## Protein distribution between cytoplasmic and nuclear fractions of mock- and Sindbis virus-infected human cells (rows 1–128 of 2574)

Cultured human cells were either mock-infected or infected with Sindbis virus, then split into cytoplasmic and nuclear fractions and profiled by label-free proteomics. Sindbis virus is a mosquito-borne alphavirus with a positive-strand RNA genome that replicates entirely in the cytoplasm, on virus-induced replication organelles. The fractionation was designed to test whether infection draws normally nuclear RNA-binding proteins out into the cytoplasm.

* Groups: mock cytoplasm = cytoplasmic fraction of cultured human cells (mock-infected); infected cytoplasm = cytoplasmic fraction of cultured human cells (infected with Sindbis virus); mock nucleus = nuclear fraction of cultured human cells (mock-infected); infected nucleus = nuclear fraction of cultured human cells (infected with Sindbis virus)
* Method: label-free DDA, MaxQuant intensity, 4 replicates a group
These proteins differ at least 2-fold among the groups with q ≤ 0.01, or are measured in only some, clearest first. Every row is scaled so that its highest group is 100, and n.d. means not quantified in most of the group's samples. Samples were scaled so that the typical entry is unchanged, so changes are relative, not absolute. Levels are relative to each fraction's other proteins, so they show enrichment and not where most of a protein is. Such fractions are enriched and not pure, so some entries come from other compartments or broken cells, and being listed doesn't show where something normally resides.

LMNB1 (Lamin-B1) [P20700]: mock cytoplasm = <1, infected cytoplasm = <1, mock nucleus = 78, infected nucleus = 100; H4C1 (Histone H4) [P62805]: mock cytoplasm = <1, infected cytoplasm = <1, mock nucleus = 43, infected nucleus = 100; H3C15/H3-3A/H3C1/… (Histone H3.2) [Q71DI3]: mock cytoplasm = <1, infected cytoplasm = <1, mock nucleus = 59, infected nucleus = 100; H2AZ2/H2AZ1 (Histone H2A.V) [Q71UI9]: mock cytoplasm = <1, infected cytoplasm = <1, mock nucleus = 86, infected nucleus = 100; H2BC13/H2BC14/H2BC15/… (Histone H2B type 1-L) [Q99880]: mock cytoplasm = <1, infected cytoplasm = <1, mock nucleus = 57, infected nucleus = 100; LMNB2 (Lamin-B2) [Q03252]: mock cytoplasm = <1, infected cytoplasm = <1, mock nucleus = 69, infected nucleus = 100; H2AC14/H2AC12/H2AJ/… (Histone H2A type 1-J) [Q99878]: mock cytoplasm = <1, infected cytoplasm = <1, mock nucleus = 59, infected nucleus = 100; H1-4 (Histone H1.4) [P10412]: mock cytoplasm = <1, infected cytoplasm = <1, mock nucleus = 81, infected nucleus = 100; VIM (Vimentin) [P08670]: mock cytoplasm = <1, infected cytoplasm = <1, mock nucleus = 56, infected nucleus = 100; TOP1 (DNA topoisomerase 1) [P11387]: mock cytoplasm = <1, infected cytoplasm = <1, mock nucleus = 67, infected nucleus = 100; MKI67 (Proliferation marker protein Ki-67) [P46013]: mock cytoplasm = <1, infected cytoplasm = <1, mock nucleus = 100, infected nucleus = 74.
NVL (Nuclear valosin-containing protein-like) [O15381]: mock cytoplasm = <1, infected cytoplasm = 1, mock nucleus = 94, infected nucleus = 100; H2BC21/H2BC3/H2BC17/… (Histone H2B type 2-E) [Q16778]: mock cytoplasm = <1, infected cytoplasm = <1, mock nucleus = 81, infected nucleus = 100; LMNA (Prelamin-A/C) [P02545]: mock cytoplasm = <1, infected cytoplasm = <1, mock nucleus = 82, infected nucleus = 100; NOC2L (Nucleolar complex protein 2 homolog) [Q9Y3T9]: mock cytoplasm = <1, infected cytoplasm = <1, mock nucleus = 76, infected nucleus = 100; ANXA6 (Annexin A6) [P08133]: mock cytoplasm = <1, infected cytoplasm = <1, mock nucleus = 91, infected nucleus = 100; RBM14 (RNA-binding protein 14) [Q96PK6]: mock cytoplasm = <1, infected cytoplasm = <1, mock nucleus = 57, infected nucleus = 100; PWP2 (Periodic tryptophan protein 2 homolog) [Q15269]: mock cytoplasm = <1, infected cytoplasm = <1, mock nucleus = 90, infected nucleus = 100; RSL1D1 (Ribosomal L1 domain-containing protein 1) [O76021]: mock cytoplasm = <1, infected cytoplasm = 3, mock nucleus = 100, infected nucleus = 80; H1-2 (Histone H1.2) [P16403]: mock cytoplasm = <1, infected cytoplasm = <1, mock nucleus = 84, infected nucleus = 100; NOP2 (28S rRNA (cytosine(4447)-C(5))-methyltransferase) [P46087]: mock cytoplasm = <1, infected cytoplasm = 1, mock nucleus = 80, infected nucleus = 100; HNRNPC (Heterogeneous nuclear ribonucleoproteins C1/C2) [P07910]: mock cytoplasm = <1, infected cytoplasm = <1, mock nucleus = 70, infected nucleus = 100.
RBMX (RNA-binding motif protein, X chromosome) [P38159]: mock cytoplasm = <1, infected cytoplasm = <1, mock nucleus = 71, infected nucleus = 100; RANBP2 (E3 SUMO-protein ligase RanBP2) [P49792]: mock cytoplasm = 2, infected cytoplasm = <1, mock nucleus = 59, infected nucleus = 100; WDR75 (WD repeat-containing protein 75) [Q8IWA0]: mock cytoplasm = <1, infected cytoplasm = <1, mock nucleus = 73, infected nucleus = 100; NOP56 (Nucleolar protein 56) [O00567]: mock cytoplasm = <1, infected cytoplasm = <1, mock nucleus = 83, infected nucleus = 100; THRAP3 (Thyroid hormone receptor-associated protein 3) [Q9Y2W1]: mock cytoplasm = <1, infected cytoplasm = <1, mock nucleus = 75, infected nucleus = 100; ADAR (Double-stranded RNA-specific adenosine deaminase) [P55265]: mock cytoplasm = <1, infected cytoplasm = <1, mock nucleus = 87, infected nucleus = 100; RALY (RNA-binding protein Raly) [Q9UKM9]: mock cytoplasm = <1, infected cytoplasm = <1, mock nucleus = 96, infected nucleus = 100; MATR3 (Matrin-3) [P43243]: mock cytoplasm = <1, infected cytoplasm = 3, mock nucleus = 100, infected nucleus = 95; NUP133 (Nuclear pore complex protein Nup133) [Q8WUM0]: mock cytoplasm = 3, infected cytoplasm = <1, mock nucleus = 60, infected nucleus = 100; SNU13 (NHP2-like protein 1) [P55769]: mock cytoplasm = 2, infected cytoplasm = <1, mock nucleus = 74, infected nucleus = 100; TOP2A (DNA topoisomerase 2-alpha) [P11388]: mock cytoplasm = <1, infected cytoplasm = <1, mock nucleus = 100, infected nucleus = 81.
NOL6 (Nucleolar protein 6) [Q9H6R4]: mock cytoplasm = <1, infected cytoplasm = <1, mock nucleus = 100, infected nucleus = 91; HNRNPH3 (Heterogeneous nuclear ribonucleoprotein H3) [P31942]: mock cytoplasm = <1, infected cytoplasm = 1, mock nucleus = 82, infected nucleus = 100; HNRNPL (Heterogeneous nuclear ribonucleoprotein L) [P14866]: mock cytoplasm = <1, infected cytoplasm = 2, mock nucleus = 99, infected nucleus = 100; NOP58 (Nucleolar protein 58) [Q9Y2X3]: mock cytoplasm = <1, infected cytoplasm = <1, mock nucleus = 72, infected nucleus = 100; RIF1 (Telomere-associated protein RIF1) [Q5UIP0]: mock cytoplasm = <1, infected cytoplasm = <1, mock nucleus = 100, infected nucleus = 85; SMARCA5 (SWI/SNF-related matrix-associated actin-dependent regulator of chromatin subfamily A member 5) [O60264]: mock cytoplasm = <1, infected cytoplasm = <1, mock nucleus = 97, infected nucleus = 100; WDR18 (WD repeat-containing protein 18) [Q9BV38]: mock cytoplasm = 2, infected cytoplasm = <1, mock nucleus = 83, infected nucleus = 100; MDC1 (Mediator of DNA damage checkpoint protein 1) [Q14676]: mock cytoplasm = <1, infected cytoplasm = <1, mock nucleus = 90, infected nucleus = 100; BRD2 (Bromodomain-containing protein 2) [P25440]: mock cytoplasm = <1, infected cytoplasm = <1, mock nucleus = 100, infected nucleus = 34; EBNA1BP2 (Probable rRNA-processing protein EBP2) [Q99848]: mock cytoplasm = <1, infected cytoplasm = 2, mock nucleus = 91, infected nucleus = 100; CENPV (Centromere protein V) [Q7Z7K6]: mock cytoplasm = <1, infected cytoplasm = <1, mock nucleus = 79, infected nucleus = 100.
TRA2B (Transformer-2 protein homolog beta) [P62995]: mock cytoplasm = <1, infected cytoplasm = 2, mock nucleus = 100, infected nucleus = 100; ZNF326 (DBIRD complex subunit ZNF326) [Q5BKZ1]: mock cytoplasm = <1, infected cytoplasm = <1, mock nucleus = 87, infected nucleus = 100; NIP7 (60S ribosome subunit biogenesis protein NIP7 homolog) [Q9Y221]: mock cytoplasm = <1, infected cytoplasm = 1, mock nucleus = 91, infected nucleus = 100; RAD21 (Double-strand-break repair protein rad21 homolog) [O60216]: mock cytoplasm = 1, infected cytoplasm = <1, mock nucleus = 100, infected nucleus = 100; SRSF9 (Serine/arginine-rich splicing factor 9) [Q13242]: mock cytoplasm = <1, infected cytoplasm = <1, mock nucleus = 75, infected nucleus = 100; KRT18 (Keratin, type I cytoskeletal 18) [P05783]: mock cytoplasm = 2, infected cytoplasm = <1, mock nucleus = 74, infected nucleus = 100; TBL3 (Transducin beta-like protein 3) [Q12788]: mock cytoplasm = <1, infected cytoplasm = <1, mock nucleus = 95, infected nucleus = 100; PUM3 (Pumilio homolog 3) [Q15397]: mock cytoplasm = <1, infected cytoplasm = 2, mock nucleus = 100, infected nucleus = 86; YLPM1 (YLP motif-containing protein 1) [P49750]: mock cytoplasm = <1, infected cytoplasm = <1, mock nucleus = 84, infected nucleus = 100; URB1 (Nucleolar pre-ribosomal-associated protein 1) [O60287]: mock cytoplasm = <1, infected cytoplasm = <1, mock nucleus = 100, infected nucleus = 74; LYAR (Cell growth-regulating nucleolar protein) [Q9NX58]: mock cytoplasm = <1, infected cytoplasm = <1, mock nucleus = 80, infected nucleus = 100.
LIMA1 (LIM domain and actin-binding protein 1) [Q9UHB6]: mock cytoplasm = 2, infected cytoplasm = <1, mock nucleus = 69, infected nucleus = 100; DDX21 (Nucleolar RNA helicase 2) [Q9NR30]: mock cytoplasm = 1, infected cytoplasm = 3, mock nucleus = 93, infected nucleus = 100; BRD4 (Bromodomain-containing protein 4) [O60885]: mock cytoplasm = <1, infected cytoplasm = <1, mock nucleus = 88, infected nucleus = 100; NUP88 (Nuclear pore complex protein Nup88) [Q99567]: mock cytoplasm = 2, infected cytoplasm = <1, mock nucleus = 45, infected nucleus = 100; ZMYM2 (Zinc finger MYM-type protein 2) [Q9UBW7]: mock cytoplasm = <1, infected cytoplasm = <1, mock nucleus = 52, infected nucleus = 100; SAFB2 (Scaffold attachment factor B2) [Q14151]: mock cytoplasm = <1, infected cytoplasm = <1, mock nucleus = 72, infected nucleus = 100; GAR1 (H/ACA ribonucleoprotein complex subunit 1) [Q9NY12]: mock cytoplasm = <1, infected cytoplasm = <1, mock nucleus = 74, infected nucleus = 100; ZNF512 (Zinc finger protein 512) [Q96ME7]: mock cytoplasm = <1, infected cytoplasm = <1, mock nucleus = 77, infected nucleus = 100; POGZ (Pogo transposable element with ZNF domain) [Q7Z3K3]: mock cytoplasm = <1, infected cytoplasm = <1, mock nucleus = 80, infected nucleus = 100; SPTBN2 (Spectrin beta chain, non-erythrocytic 2) [O15020]: mock cytoplasm = <1, infected cytoplasm = <1, mock nucleus = 80, infected nucleus = 100; COIL (Coilin) [P38432]: mock cytoplasm = 1, infected cytoplasm = <1, mock nucleus = 61, infected nucleus = 100.
FTSJ3 (pre-rRNA 2'-O-ribose RNA methyltransferase FTSJ3) [Q8IY81]: mock cytoplasm = <1, infected cytoplasm = 1, mock nucleus = 90, infected nucleus = 100; BCLAF1 (Bcl-2-associated transcription factor 1) [Q9NYF8]: mock cytoplasm = 1, infected cytoplasm = <1, mock nucleus = 78, infected nucleus = 100; RRP1B (Ribosomal RNA processing protein 1 homolog B) [Q14684]: mock cytoplasm = <1, infected cytoplasm = <1, mock nucleus = 98, infected nucleus = 100; H2AC21 (Histone H2A type 2-B) [Q8IUE6]: mock cytoplasm = <1, infected cytoplasm = <1, mock nucleus = 89, infected nucleus = 100; TOP2B (DNA topoisomerase 2-beta) [Q02880]: mock cytoplasm = <1, infected cytoplasm = <1, mock nucleus = 94, infected nucleus = 100; UTP15 (U3 small nucleolar RNA-associated protein 15 homolog) [Q8TED0]: mock cytoplasm = <1, infected cytoplasm = <1, mock nucleus = 77, infected nucleus = 100; WDR43 (WD repeat-containing protein 43) [Q15061]: mock cytoplasm = <1, infected cytoplasm = <1, mock nucleus = 86, infected nucleus = 100; HNRNPA2B1 (Heterogeneous nuclear ribonucleoproteins A2/B1) [P22626]: mock cytoplasm = 1, infected cytoplasm = 3, mock nucleus = 87, infected nucleus = 100; HP1BP3 (Heterochromatin protein 1-binding protein 3) [Q5SSJ5]: mock cytoplasm = <1, infected cytoplasm = <1, mock nucleus = 86, infected nucleus = 100; ELAVL1 (ELAV-like protein 1) [Q15717]: mock cytoplasm = 1, infected cytoplasm = 3, mock nucleus = 100, infected nucleus = 88; DHX9 (ATP-dependent RNA helicase A) [Q08211]: mock cytoplasm = 2, infected cytoplasm = 2, mock nucleus = 69, infected nucleus = 100.
IK (Protein Red) [Q13123]: mock cytoplasm = 2, infected cytoplasm = 1, mock nucleus = 100, infected nucleus = 66; DKC1 (H/ACA ribonucleoprotein complex subunit DKC1) [O60832]: mock cytoplasm = 2, infected cytoplasm = <1, mock nucleus = 81, infected nucleus = 100; DDX56 (Probable ATP-dependent RNA helicase DDX56) [Q9NY93]: mock cytoplasm = <1, infected cytoplasm = <1, mock nucleus = 100, infected nucleus = 12; PPAN (Suppressor of SWI4 1 homolog) [Q9NQ55]: mock cytoplasm = n.d., infected cytoplasm = <1, mock nucleus = 100, infected nucleus = 77; DSP (Desmoplakin) [P15924]: mock cytoplasm = 2, infected cytoplasm = 1, mock nucleus = 95, infected nucleus = 100; SPTBN1 (Spectrin beta chain, non-erythrocytic 1) [Q01082]: mock cytoplasm = 2, infected cytoplasm = 1, mock nucleus = 75, infected nucleus = 100; PRPF40A (Pre-mRNA-processing factor 40 homolog A) [O75400]: mock cytoplasm = 1, infected cytoplasm = 2, mock nucleus = 100, infected nucleus = 95; NOP16 (Nucleolar protein 16) [Q9Y3C1]: mock cytoplasm = <1, infected cytoplasm = 3, mock nucleus = 100, infected nucleus = 77; DBN1 (Drebrin) [Q16643]: mock cytoplasm = 2, infected cytoplasm = <1, mock nucleus = 74, infected nucleus = 100; NIFK (MKI67 FHA domain-interacting nucleolar phosphoprotein) [Q9BYG3]: mock cytoplasm = <1, infected cytoplasm = 3, mock nucleus = 100, infected nucleus = 49; HNRNPA3 (Heterogeneous nuclear ribonucleoprotein A3) [P51991]: mock cytoplasm = 1, infected cytoplasm = 3, mock nucleus = 93, infected nucleus = 100.
DNTTIP2 (Deoxynucleotidyltransferase terminal-interacting protein 2) [Q5QJE6]: mock cytoplasm = <1, infected cytoplasm = <1, mock nucleus = 100, infected nucleus = 65; NOLC1 (Nucleolar and coiled-body phosphoprotein 1) [Q14978]: mock cytoplasm = 2, infected cytoplasm = <1, mock nucleus = 75, infected nucleus = 100; NOL11 (Nucleolar protein 11) [Q9H8H0]: mock cytoplasm = <1, infected cytoplasm = <1, mock nucleus = 82, infected nucleus = 100; SON (Protein SON) [P18583]: mock cytoplasm = <1, infected cytoplasm = <1, mock nucleus = 100, infected nucleus = 68; SRSF1 (Serine/arginine-rich splicing factor 1) [Q07955]: mock cytoplasm = 1, infected cytoplasm = 1, mock nucleus = 75, infected nucleus = 100; CBX5 (Chromobox protein homolog 5) [P45973]: mock cytoplasm = 1, infected cytoplasm = 2, mock nucleus = 100, infected nucleus = 100; SFPQ (Splicing factor, proline- and glutamine-rich) [P23246]: mock cytoplasm = 2, infected cytoplasm = 2, mock nucleus = 81, infected nucleus = 100; DDX27 (Probable ATP-dependent RNA helicase DDX27) [Q96GQ7]: mock cytoplasm = <1, infected cytoplasm = 2, mock nucleus = 100, infected nucleus = 69; BAZ1B (Tyrosine-protein kinase BAZ1B) [Q9UIG0]: mock cytoplasm = <1, infected cytoplasm = <1, mock nucleus = 94, infected nucleus = 100; UBTF (Nucleolar transcription factor 1) [P17480]: mock cytoplasm = 4, infected cytoplasm = 1, mock nucleus = 62, infected nucleus = 100; KIDINS220 (Kinase D-interacting substrate of 220 kDa) [Q9ULH0]: mock cytoplasm = <1, infected cytoplasm = <1, mock nucleus = 100, infected nucleus = 69.
NUP205 (Nuclear pore complex protein Nup205) [Q92621]: mock cytoplasm = 2, infected cytoplasm = <1, mock nucleus = 60, infected nucleus = 100; SRSF7 (Serine/arginine-rich splicing factor 7) [Q16629]: mock cytoplasm = <1, infected cytoplasm = 1, mock nucleus = 85, infected nucleus = 100; KRI1 (Protein KRI1 homolog) [Q8N9T8]: mock cytoplasm = <1, infected cytoplasm = <1, mock nucleus = 100, infected nucleus = 88; PBRM1 (Protein polybromo-1) [Q86U86]: mock cytoplasm = <1, infected cytoplasm = n.d., mock nucleus = 84, infected nucleus = 100; HNRNPDL (Heterogeneous nuclear ribonucleoprotein D-like) [O14979]: mock cytoplasm = <1, infected cytoplasm = 4, mock nucleus = 93, infected nucleus = 100; NUP160 (Nuclear pore complex protein Nup160) [Q12769]: mock cytoplasm = <1, infected cytoplasm = <1, mock nucleus = 69, infected nucleus = 100; NUMA1 (Nuclear mitotic apparatus protein 1) [Q14980]: mock cytoplasm = <1, infected cytoplasm = <1, mock nucleus = 87, infected nucleus = 100; SPTAN1 (Spectrin alpha chain, non-erythrocytic 1) [Q13813]: mock cytoplasm = 1, infected cytoplasm = 1, mock nucleus = 66, infected nucleus = 100; NXF1 (Nuclear RNA export factor 1) [Q9UBU9]: mock cytoplasm = <1, infected cytoplasm = <1, mock nucleus = 91, infected nucleus = 100; CDC5L (Cell division cycle 5-like protein) [Q99459]: mock cytoplasm = 2, infected cytoplasm = 3, mock nucleus = 100, infected nucleus = 73; NOL10 (Nucleolar protein 10) [Q9BSC4]: mock cytoplasm = n.d., infected cytoplasm = <1, mock nucleus = 97, infected nucleus = 100.
NUP107 (Nuclear pore complex protein Nup107) [P57740]: mock cytoplasm = 3, infected cytoplasm = 1, mock nucleus = 64, infected nucleus = 100; ZMYM4 (Zinc finger MYM-type protein 4) [Q5VZL5]: mock cytoplasm = 1, infected cytoplasm = <1, mock nucleus = 100, infected nucleus = 85; HNRNPUL2 (Heterogeneous nuclear ribonucleoprotein U-like protein 2) [Q1KMD3]: mock cytoplasm = <1, infected cytoplasm = 3, mock nucleus = 100, infected nucleus = 68; SART1 (U4/U6.U5 tri-snRNP-associated protein 1) [O43290]: mock cytoplasm = <1, infected cytoplasm = <1, mock nucleus = 100, infected nucleus = 96; DDX51 (ATP-dependent RNA helicase DDX51) [Q8N8A6]: mock cytoplasm = <1, infected cytoplasm = n.d., mock nucleus = 100, infected nucleus = 72; SAFB (Scaffold attachment factor B1) [Q15424]: mock cytoplasm = <1, infected cytoplasm = <1, mock nucleus = 86, infected nucleus = 100; MYBBP1A (Myb-binding protein 1A) [Q9BQG0]: mock cytoplasm = 1, infected cytoplasm = 6, mock nucleus = 100, infected nucleus = 69; RRP15 (RRP15-like protein) [Q9Y3B9]: mock cytoplasm = 1, infected cytoplasm = 1, mock nucleus = 100, infected nucleus = 74; HNRNPA1/HNRNPA1L2 (Heterogeneous nuclear ribonucleoprotein A1) [P09651]: mock cytoplasm = 2, infected cytoplasm = 4, mock nucleus = 90, infected nucleus = 100; JUP (Junction plakoglobin) [P14923]: mock cytoplasm = 1, infected cytoplasm = <1, mock nucleus = 100, infected nucleus = 85; RBM10 (RNA-binding protein 10) [P98175]: mock cytoplasm = <1, infected cytoplasm = 1, mock nucleus = 87, infected nucleus = 100.
STAG2 (Cohesin subunit SA-2) [Q8N3U4]: mock cytoplasm = 2, infected cytoplasm = <1, mock nucleus = 100, infected nucleus = 97; RPL7L1 (Ribosomal protein uL30-like) [Q6DKI1]: mock cytoplasm = <1, infected cytoplasm = <1, mock nucleus = 100, infected nucleus = 65; KRT8 (Keratin, type II cytoskeletal 8) [P05787]: mock cytoplasm = 3, infected cytoplasm = 1, mock nucleus = 66, infected nucleus = 100; DEK (Protein DEK) [P35659]: mock cytoplasm = 2, infected cytoplasm = 2, mock nucleus = 76, infected nucleus = 100; CHAMP1 (Chromosome alignment-maintaining phosphoprotein 1) [Q96JM3]: mock cytoplasm = 2, infected cytoplasm = 1, mock nucleus = 87, infected nucleus = 100; POLR1A (DNA-directed RNA polymerase I subunit RPA1) [O95602]: mock cytoplasm = <1, infected cytoplasm = <1, mock nucleus = 100, infected nucleus = 85; DDX18 (ATP-dependent RNA helicase DDX18) [Q9NVP1]: mock cytoplasm = <1, infected cytoplasm = 1, mock nucleus = 85, infected nucleus = 100.

Nuclear lamins, core and linker histones, nucleolar proteins such as NOP56 and NOP2, and splicing-related RNA-binding proteins such as HNRNPC, RBMX and RBM14 sit almost entirely in the nuclear fractions, while SOD1, PRDX1 and UNC45A are cytoplasmic. Vimentin and annexin A6 co-sediment with the nuclear fraction, as is typical of crude fractionation in which cytoskeletal filaments and membranes pellet with nuclei. Differences between mock and infected samples of the same fraction, such as the higher histone levels in infected nuclei, may partly reflect unequal recovery of nuclear material from infected cells rather than true changes in abundance.